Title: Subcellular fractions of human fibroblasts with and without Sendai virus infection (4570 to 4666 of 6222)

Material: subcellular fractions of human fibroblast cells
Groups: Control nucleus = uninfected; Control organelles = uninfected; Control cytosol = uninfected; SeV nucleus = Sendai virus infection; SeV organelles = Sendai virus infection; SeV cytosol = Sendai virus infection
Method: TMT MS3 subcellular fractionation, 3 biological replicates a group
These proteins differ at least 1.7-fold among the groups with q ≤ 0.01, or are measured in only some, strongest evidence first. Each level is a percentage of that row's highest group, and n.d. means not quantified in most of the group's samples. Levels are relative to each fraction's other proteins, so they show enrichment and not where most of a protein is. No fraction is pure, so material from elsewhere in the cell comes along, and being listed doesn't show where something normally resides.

{"gene": "EPM2AIP1", "name": "EPM2A-interacting protein 1", "Control nucleus": 61, "Control organelles": 30, "Control cytosol": 99, "SeV nucleus": 56, "SeV organelles": 40, "SeV cytosol": 100}
{"gene": "HEATR5B", "name": "HEAT repeat-containing protein 5B", "Control nucleus": 40, "Control organelles": 100, "Control cytosol": 94, "SeV nucleus": 39, "SeV organelles": 92, "SeV cytosol": 98}
{"gene": "ARHGEF1", "name": "Rho guanine nucleotide exchange factor 1", "Control nucleus": 31, "Control organelles": 43, "Control cytosol": 100, "SeV nucleus": 34, "SeV organelles": 48, "SeV cytosol": 100}
{"gene": "CENPT", "name": "Centromere protein T", "Control nucleus": 96, "Control organelles": 42, "Control cytosol": 31, "SeV nucleus": 100, "SeV organelles": 33, "SeV cytosol": 31}
{"gene": "STING1", "name": "Stimulator of interferon genes protein", "Control nucleus": 85, "Control organelles": 97, "Control cytosol": 37, "SeV nucleus": 91, "SeV organelles": 100, "SeV cytosol": 36}
{"gene": "HPCAL1", "name": "Hippocalcin-like protein 1", "Control nucleus": 21, "Control organelles": 31, "Control cytosol": 98, "SeV nucleus": 24, "SeV organelles": 25, "SeV cytosol": 100}
{"gene": "NCAPG2", "name": "Condensin-2 complex subunit G2", "Control nucleus": 96, "Control organelles": 43, "Control cytosol": 35, "SeV nucleus": 100, "SeV organelles": 39, "SeV cytosol": 34}
{"gene": "SCARF2", "name": "Scavenger receptor class F member 2", "Control nucleus": 78, "Control organelles": 95, "Control cytosol": 32, "SeV nucleus": 77, "SeV organelles": 100, "SeV cytosol": 32}
{"gene": "TMUB1", "name": "Transmembrane and ubiquitin-like domain-containing protein 1", "Control nucleus": 90, "Control organelles": 95, "Control cytosol": 25, "SeV nucleus": 100, "SeV organelles": 92, "SeV cytosol": 24}
{"gene": "ESS2", "name": "Splicing factor ESS-2 homolog", "Control nucleus": 100, "Control organelles": 33, "Control cytosol": 50, "SeV nucleus": 90, "SeV organelles": 35, "SeV cytosol": 54}
{"gene": "RNASEH2C", "name": "Ribonuclease H2 subunit C", "Control nucleus": 100, "Control organelles": 27, "Control cytosol": 68, "SeV nucleus": 88, "SeV organelles": 26, "SeV cytosol": 67}
{"gene": "ZMYM3", "name": "Zinc finger MYM-type protein 3", "Control nucleus": 100, "Control organelles": 31, "Control cytosol": 39, "SeV nucleus": 91, "SeV organelles": 32, "SeV cytosol": 34}
{"gene": "PAPSS2", "name": "Bifunctional 3'-phosphoadenosine 5'-phosphosulfate synthase 2", "Control nucleus": 44, "Control organelles": 36, "Control cytosol": 95, "SeV nucleus": 45, "SeV organelles": 50, "SeV cytosol": 100}
{"gene": "GREM1", "name": "Gremlin-1", "Control nucleus": 43, "Control organelles": 87, "Control cytosol": 33, "SeV nucleus": 51, "SeV organelles": 100, "SeV cytosol": 42}
{"gene": "NDUFB8", "name": "NADH dehydrogenase [ubiquinone] 1 beta subcomplex subunit 8, mitochondrial", "Control nucleus": 100, "Control organelles": 91, "Control cytosol": 17, "SeV nucleus": 71, "SeV organelles": 97, "SeV cytosol": 16}
{"gene": "ALPK2", "name": "Alpha-protein kinase 2", "Control nucleus": 37, "Control organelles": 63, "Control cytosol": 99, "SeV nucleus": 30, "SeV organelles": 60, "SeV cytosol": 100}
{"gene": "WDR89", "name": "WD repeat-containing protein 89", "Control nucleus": 100, "Control organelles": 32, "Control cytosol": 58, "SeV nucleus": 87, "SeV organelles": 30, "SeV cytosol": 75}
{"gene": "PRRX2", "name": "Paired mesoderm homeobox protein 2", "Control nucleus": 100, "Control organelles": 29, "Control cytosol": 70, "SeV nucleus": 82, "SeV organelles": 28, "SeV cytosol": 64}
{"gene": "STRIP1", "name": "Striatin-interacting protein 1", "Control nucleus": 41, "Control organelles": 42, "Control cytosol": 100, "SeV nucleus": 45, "SeV organelles": 46, "SeV cytosol": 96}
{"gene": "FUBP3", "name": "Far upstream element-binding protein 3", "Control nucleus": 98, "Control organelles": 93, "Control cytosol": 45, "SeV nucleus": 100, "SeV organelles": 89, "SeV cytosol": 41}
{"gene": "RAD17", "name": "Cell cycle checkpoint protein RAD17", "Control nucleus": 100, "Control organelles": 42, "Control cytosol": 61, "SeV nucleus": 100, "SeV organelles": 36, "SeV cytosol": 65}
{"gene": "PSMD12", "name": "26S proteasome non-ATPase regulatory subunit 12", "Control nucleus": 47, "Control organelles": 46, "Control cytosol": 100, "SeV nucleus": 43, "SeV organelles": 38, "SeV cytosol": 99}
{"gene": "NDUFAB1", "name": "Acyl carrier protein, mitochondrial", "Control nucleus": 99, "Control organelles": 87, "Control cytosol": 27, "SeV nucleus": 85, "SeV organelles": 100, "SeV cytosol": 25}
{"gene": "FAU", "name": "Ubiquitin-like FUBI-ribosomal protein eS30 fusion protein", "Control nucleus": 48, "Control organelles": 94, "Control cytosol": 41, "SeV nucleus": 47, "SeV organelles": 100, "SeV cytosol": 37}
{"gene": "OXCT1", "name": "Succinyl-CoA:3-ketoacid coenzyme A transferase 1, mitochondrial", "Control nucleus": 90, "Control organelles": 100, "Control cytosol": 35, "SeV nucleus": 84, "SeV organelles": 93, "SeV cytosol": 35}
{"gene": "XPO4", "name": "Exportin-4", "Control nucleus": 38, "Control organelles": 30, "Control cytosol": 93, "SeV nucleus": 43, "SeV organelles": 32, "SeV cytosol": 100}
{"gene": "SNRNP27", "name": "U4/U6.U5 small nuclear ribonucleoprotein 27 kDa protein", "Control nucleus": 93, "Control organelles": 43, "Control cytosol": 37, "SeV nucleus": 100, "SeV organelles": 40, "SeV cytosol": 38}
{"gene": "RPL18A", "name": "Large ribosomal subunit protein eL20", "Control nucleus": 55, "Control organelles": 100, "Control cytosol": 40, "SeV nucleus": 54, "SeV organelles": 98, "SeV cytosol": 36}
{"gene": "FADS1", "name": "Acyl-CoA (8-3)-desaturase", "Control nucleus": 75, "Control organelles": 100, "Control cytosol": 27, "SeV nucleus": 80, "SeV organelles": 90, "SeV cytosol": 27}
{"gene": "PLAUR", "name": "Urokinase plasminogen activator surface receptor", "Control nucleus": 43, "Control organelles": 76, "Control cytosol": 33, "SeV nucleus": 63, "SeV organelles": 100, "SeV cytosol": 43}
{"gene": "ISCU", "name": "Iron-sulfur cluster assembly enzyme ISCU", "Control nucleus": 72, "Control organelles": 100, "Control cytosol": 41, "SeV nucleus": 66, "SeV organelles": 77, "SeV cytosol": 31}
{"gene": "GALNT4", "name": "Polypeptide N-acetylgalactosaminyltransferase 4", "Control nucleus": 46, "Control organelles": 100, "Control cytosol": 21, "SeV nucleus": 47, "SeV organelles": 92, "SeV cytosol": 22}
{"gene": "CHCHD6", "name": "MICOS complex subunit MIC25", "Control nucleus": 100, "Control organelles": 76, "Control cytosol": 16, "SeV nucleus": 91, "SeV organelles": 85, "SeV cytosol": 16}
{"gene": "ARPC5L", "name": "Actin-related protein 2/3 complex subunit 5-like protein", "Control nucleus": 48, "Control organelles": 56, "Control cytosol": 100, "SeV nucleus": 42, "SeV organelles": 59, "SeV cytosol": 98}
{"gene": "PRKCSH", "name": "Glucosidase 2 subunit beta", "Control nucleus": 88, "Control organelles": 96, "Control cytosol": 45, "SeV nucleus": 84, "SeV organelles": 100, "SeV cytosol": 48}
{"gene": "SLC27A1", "name": "Long-chain fatty acid transport protein 1", "Control nucleus": 72, "Control organelles": 100, "Control cytosol": 30, "SeV nucleus": 69, "SeV organelles": 92, "SeV cytosol": 28}
{"gene": "F13A1", "name": "Coagulation factor XIII A chain", "Control nucleus": 92, "Control organelles": 89, "Control cytosol": 34, "SeV nucleus": 100, "SeV organelles": 96, "SeV cytosol": 33}
{"gene": "DNAJC9", "name": "DnaJ homolog subfamily C member 9", "Control nucleus": 52, "Control organelles": 39, "Control cytosol": 90, "SeV nucleus": 49, "SeV organelles": 42, "SeV cytosol": 100}
{"gene": "BMP1", "name": "Bone morphogenetic protein 1", "Control nucleus": 43, "Control organelles": 85, "Control cytosol": 37, "SeV nucleus": 47, "SeV organelles": 100, "SeV cytosol": 40}
{"gene": "MAN2A2", "name": "Alpha-mannosidase 2x", "Control nucleus": 44, "Control organelles": 100, "Control cytosol": 22, "SeV nucleus": 55, "SeV organelles": 93, "SeV cytosol": 25}
{"gene": "MFSD10", "name": "Major facilitator superfamily domain-containing protein 10", "Control nucleus": 74, "Control organelles": 74, "Control cytosol": 15, "SeV nucleus": 100, "SeV organelles": 69, "SeV cytosol": 15}
{"gene": "KANSL1", "name": "KAT8 regulatory NSL complex subunit 1", "Control nucleus": 100, "Control organelles": 33, "Control cytosol": 24, "SeV nucleus": 94, "SeV organelles": 35, "SeV cytosol": 23}
{"gene": "APBA1", "name": "Amyloid-beta A4 precursor protein-binding family A member 1", "Control nucleus": 24, "Control organelles": 32, "Control cytosol": 100, "SeV nucleus": 27, "SeV organelles": 33, "SeV cytosol": 88}
{"gene": "TMEM128", "name": "Transmembrane protein 128", "Control nucleus": 69, "Control organelles": 100, "Control cytosol": 25, "SeV nucleus": 71, "SeV organelles": 95, "SeV cytosol": 24}
{"gene": "L3MBTL2", "name": "Lethal(3)malignant brain tumor-like protein 2", "Control nucleus": 100, "Control organelles": 27, "Control cytosol": 39, "SeV nucleus": 81, "SeV organelles": 29, "SeV cytosol": 39}
{"gene": "TMTC1", "name": "Protein O-mannosyl-transferase TMTC1", "Control nucleus": 85, "Control organelles": 95, "Control cytosol": 28, "SeV nucleus": 90, "SeV organelles": 100, "SeV cytosol": 30}
{"gene": "MAPK8IP3", "name": "C-Jun-amino-terminal kinase-interacting protein 3", "Control nucleus": 17, "Control organelles": 20, "Control cytosol": 100, "SeV nucleus": 18, "SeV organelles": 25, "SeV cytosol": 100}
{"gene": "COX19", "name": "Cytochrome c oxidase assembly protein COX19", "Control nucleus": 93, "Control organelles": 100, "Control cytosol": 35, "SeV nucleus": 74, "SeV organelles": 90, "SeV cytosol": 39}
{"gene": "PTPRM", "name": "Receptor-type tyrosine-protein phosphatase mu", "Control nucleus": 67, "Control organelles": 100, "Control cytosol": 42, "SeV nucleus": 65, "SeV organelles": 96, "SeV cytosol": 41}
{"gene": "TRIM65", "name": "E3 ubiquitin-protein ligase TRIM65", "Control nucleus": 23, "Control organelles": 34, "Control cytosol": 100, "SeV nucleus": 23, "SeV organelles": 30, "SeV cytosol": 100}
{"gene": "DNAAF10", "name": "Dynein axonemal assembly factor 10", "Control nucleus": 32, "Control organelles": 60, "Control cytosol": 83, "SeV nucleus": 33, "SeV organelles": 51, "SeV cytosol": 100}
{"gene": "SP2", "name": "Transcription factor Sp2", "Control nucleus": 86, "Control organelles": 26, "Control cytosol": 26, "SeV nucleus": 100, "SeV organelles": 21, "SeV cytosol": 24}
{"gene": "TCEA1", "name": "Transcription elongation factor A protein 1", "Control nucleus": 97, "Control organelles": 38, "Control cytosol": 85, "SeV nucleus": 100, "SeV organelles": 37, "SeV cytosol": 84}
{"gene": "RAI14", "name": "Ankycorbin", "Control nucleus": 95, "Control organelles": 88, "Control cytosol": 49, "SeV nucleus": 100, "SeV organelles": 94, "SeV cytosol": 47}
{"gene": "DCAF7", "name": "DDB1- and CUL4-associated factor 7", "Control nucleus": 34, "Control organelles": 35, "Control cytosol": 100, "SeV nucleus": 27, "SeV organelles": 33, "SeV cytosol": 92}
{"gene": "GLIPR2", "name": "Golgi-associated plant pathogenesis-related protein 1", "Control nucleus": 57, "Control organelles": 100, "Control cytosol": 28, "SeV nucleus": 61, "SeV organelles": 92, "SeV cytosol": 31}
{"gene": "RPS2", "name": "Small ribosomal subunit protein uS5", "Control nucleus": 51, "Control organelles": 100, "Control cytosol": 46, "SeV nucleus": 50, "SeV organelles": 100, "SeV cytosol": 43}
{"gene": "ARMH3", "name": "Armadillo-like helical domain-containing protein 3", "Control nucleus": 31, "Control organelles": 78, "Control cytosol": 100, "SeV nucleus": 30, "SeV organelles": 74, "SeV cytosol": 95}
{"gene": "UBE2E1", "name": "Ubiquitin-conjugating enzyme E2 E1", "Control nucleus": 44, "Control organelles": 33, "Control cytosol": 100, "SeV nucleus": 39, "SeV organelles": 44, "SeV cytosol": 94}
{"gene": "MED19", "name": "Mediator of RNA polymerase II transcription subunit 19", "Control nucleus": 100, "Control organelles": 26, "Control cytosol": 20, "SeV nucleus": 97, "SeV organelles": 22, "SeV cytosol": 20}
{"gene": "MRPL28", "name": "Large ribosomal subunit protein bL28m", "Control nucleus": 85, "Control organelles": 100, "Control cytosol": 34, "SeV nucleus": 76, "SeV organelles": 91, "SeV cytosol": 33}
{"gene": "ARPC1B", "name": "Actin-related protein 2/3 complex subunit 1B", "Control nucleus": 47, "Control organelles": 47, "Control cytosol": 100, "SeV nucleus": 44, "SeV organelles": 49, "SeV cytosol": 97}
{"gene": "KDM4A", "name": "Lysine-specific demethylase 4A", "Control nucleus": 100, "Control organelles": 34, "Control cytosol": 70, "SeV nucleus": 91, "SeV organelles": 34, "SeV cytosol": 75}
{"gene": "UFD1", "name": "Ubiquitin recognition factor in ER-associated degradation protein 1", "Control nucleus": 42, "Control organelles": 44, "Control cytosol": 100, "SeV nucleus": 44, "SeV organelles": 47, "SeV cytosol": 91}
{"gene": "SPATS2", "name": "Spermatogenesis-associated serine-rich protein 2", "Control nucleus": 83, "Control organelles": 100, "Control cytosol": 41, "SeV nucleus": 74, "SeV organelles": 99, "SeV cytosol": 40}
{"gene": "HEATR5A", "name": "HEAT repeat-containing protein 5A", "Control nucleus": 35, "Control organelles": 51, "Control cytosol": 100, "SeV nucleus": 33, "SeV organelles": 65, "SeV cytosol": 91}
{"gene": "GNAO1", "name": "Guanine nucleotide-binding protein G(o) subunit alpha", "Control nucleus": 50, "Control organelles": 100, "Control cytosol": 35, "SeV nucleus": 47, "SeV organelles": 99, "SeV cytosol": 39}
{"gene": "RPS13", "name": "Small ribosomal subunit protein uS15", "Control nucleus": 54, "Control organelles": 100, "Control cytosol": 44, "SeV nucleus": 54, "SeV organelles": 98, "SeV cytosol": 41}
{"gene": "LDB1", "name": "LIM domain-binding protein 1", "Control nucleus": 100, "Control organelles": 28, "Control cytosol": 27, "SeV nucleus": 95, "SeV organelles": 19, "SeV cytosol": 26}
{"gene": "NKIRAS2", "name": "NF-kappa-B inhibitor-interacting Ras-like protein 2", "Control nucleus": 33, "Control organelles": 83, "Control cytosol": 100, "SeV nucleus": 36, "SeV organelles": 70, "SeV cytosol": 93}
{"gene": "ABCE1", "name": "ATP-binding cassette sub-family E member 1", "Control nucleus": 44, "Control organelles": 100, "Control cytosol": 77, "SeV nucleus": 43, "SeV organelles": 96, "SeV cytosol": 73}
{"gene": "FNBP4", "name": "Formin-binding protein 4", "Control nucleus": 100, "Control organelles": 28, "Control cytosol": 48, "SeV nucleus": 99, "SeV organelles": 29, "SeV cytosol": 48}
{"gene": "TRIP11", "name": "Thyroid receptor-interacting protein 11", "Control nucleus": 46, "Control organelles": 90, "Control cytosol": 51, "SeV nucleus": 44, "SeV organelles": 100, "SeV cytosol": 39}
{"gene": "SNX27", "name": "Sorting nexin-27", "Control nucleus": 42, "Control organelles": 100, "Control cytosol": 40, "SeV nucleus": 41, "SeV organelles": 97, "SeV cytosol": 46}
{"gene": "COL18A1", "name": "Collagen alpha-1(XVIII) chain", "Control nucleus": 75, "Control organelles": 100, "Control cytosol": 31, "SeV nucleus": 73, "SeV organelles": 86, "SeV cytosol": 27}
{"gene": "CARS2", "name": "Probable cysteine--tRNA ligase, mitochondrial", "Control nucleus": 97, "Control organelles": 100, "Control cytosol": 30, "SeV nucleus": 92, "SeV organelles": 98, "SeV cytosol": 27}
{"gene": "HINT2", "name": "Adenosine 5'-monophosphoramidase HINT2", "Control nucleus": 93, "Control organelles": 100, "Control cytosol": 35, "SeV nucleus": 88, "SeV organelles": 88, "SeV cytosol": 35}
{"gene": "NDUFS2", "name": "NADH dehydrogenase [ubiquinone] iron-sulfur protein 2, mitochondrial", "Control nucleus": 72, "Control organelles": 100, "Control cytosol": 30, "SeV nucleus": 66, "SeV organelles": 83, "SeV cytosol": 35}
{"gene": "SEMA3C", "name": "Semaphorin-3C", "Control nucleus": 39, "Control organelles": 88, "Control cytosol": 51, "SeV nucleus": 33, "SeV organelles": 100, "SeV cytosol": 57}
{"gene": "BLOC1S1", "name": "Biogenesis of lysosome-related organelles complex 1 subunit 1", "Control nucleus": 28, "Control organelles": 100, "Control cytosol": 57, "SeV nucleus": 26, "SeV organelles": 86, "SeV cytosol": 53}
{"gene": "DCAF11", "name": "DDB1- and CUL4-associated factor 11", "Control nucleus": 47, "Control organelles": 30, "Control cytosol": 98, "SeV nucleus": 56, "SeV organelles": 32, "SeV cytosol": 100}
{"gene": "GSTK1", "name": "Glutathione S-transferase kappa 1", "Control nucleus": 66, "Control organelles": 100, "Control cytosol": 29, "SeV nucleus": 67, "SeV organelles": 83, "SeV cytosol": 29}
{"gene": "DOCK5", "name": "Dedicator of cytokinesis protein 5", "Control nucleus": 43, "Control organelles": 92, "Control cytosol": 50, "SeV nucleus": 42, "SeV organelles": 100, "SeV cytosol": 51}
{"gene": "GPC6", "name": "Glypican-6", "Control nucleus": 59, "Control organelles": 100, "Control cytosol": 32, "SeV nucleus": 59, "SeV organelles": 84, "SeV cytosol": 34}
{"gene": "CELF2", "name": "CUGBP Elav-like family member 2", "Control nucleus": 98, "Control organelles": 88, "Control cytosol": 38, "SeV nucleus": 100, "SeV organelles": 90, "SeV cytosol": 37}
{"gene": "ING3", "name": "Inhibitor of growth protein 3", "Control nucleus": 100, "Control organelles": 28, "Control cytosol": 39, "SeV nucleus": 100, "SeV organelles": 30, "SeV cytosol": 45}
{"gene": "EIF2S2", "name": "Eukaryotic translation initiation factor 2 subunit 2", "Control nucleus": 36, "Control organelles": 100, "Control cytosol": 66, "SeV nucleus": 37, "SeV organelles": 100, "SeV cytosol": 71}
{"gene": "ASAP2", "name": "Arf-GAP with SH3 domain, ANK repeat and PH domain-containing protein 2", "Control nucleus": 29, "Control organelles": 43, "Control cytosol": 86, "SeV nucleus": 32, "SeV organelles": 43, "SeV cytosol": 100}
{"gene": "AFTPH", "name": "Aftiphilin", "Control nucleus": 33, "Control organelles": 68, "Control cytosol": 96, "SeV nucleus": 33, "SeV organelles": 67, "SeV cytosol": 100}
{"gene": "FH", "name": "Fumarate hydratase, mitochondrial", "Control nucleus": 50, "Control organelles": 60, "Control cytosol": 99, "SeV nucleus": 44, "SeV organelles": 50, "SeV cytosol": 100}
{"gene": "TASOR2", "name": "Protein TASOR 2", "Control nucleus": 100, "Control organelles": 38, "Control cytosol": 30, "SeV nucleus": 95, "SeV organelles": 31, "SeV cytosol": 30}
{"gene": "BUB1", "name": "Mitotic checkpoint serine/threonine-protein kinase BUB1", "Control nucleus": 37, "Control organelles": 33, "Control cytosol": 91, "SeV nucleus": 46, "SeV organelles": 35, "SeV cytosol": 100}
{"gene": "NDST1", "name": "Bifunctional heparan sulfate N-deacetylase/N-sulfotransferase 1", "Control nucleus": 49, "Control organelles": 100, "Control cytosol": 27, "SeV nucleus": 44, "SeV organelles": 95, "SeV cytosol": 23}
{"gene": "RPL5", "name": "Large ribosomal subunit protein uL18", "Control nucleus": 54, "Control organelles": 97, "Control cytosol": 46, "SeV nucleus": 53, "SeV organelles": 100, "SeV cytosol": 43}
{"gene": "NMT2", "name": "Glycylpeptide N-tetradecanoyltransferase 2", "Control nucleus": 40, "Control organelles": 90, "Control cytosol": 100, "SeV nucleus": 41, "SeV organelles": 96, "SeV cytosol": 97}
{"gene": "TNFRSF11B", "name": "Tumor necrosis factor receptor superfamily member 11B", "Control nucleus": 59, "Control organelles": 100, "Control cytosol": 42, "SeV nucleus": 54, "SeV organelles": 93, "SeV cytosol": 43}
{"gene": "IVD", "name": "Isovaleryl-CoA dehydrogenase, mitochondrial", "Control nucleus": 87, "Control organelles": 100, "Control cytosol": 37, "SeV nucleus": 83, "SeV organelles": 96, "SeV cytosol": 33}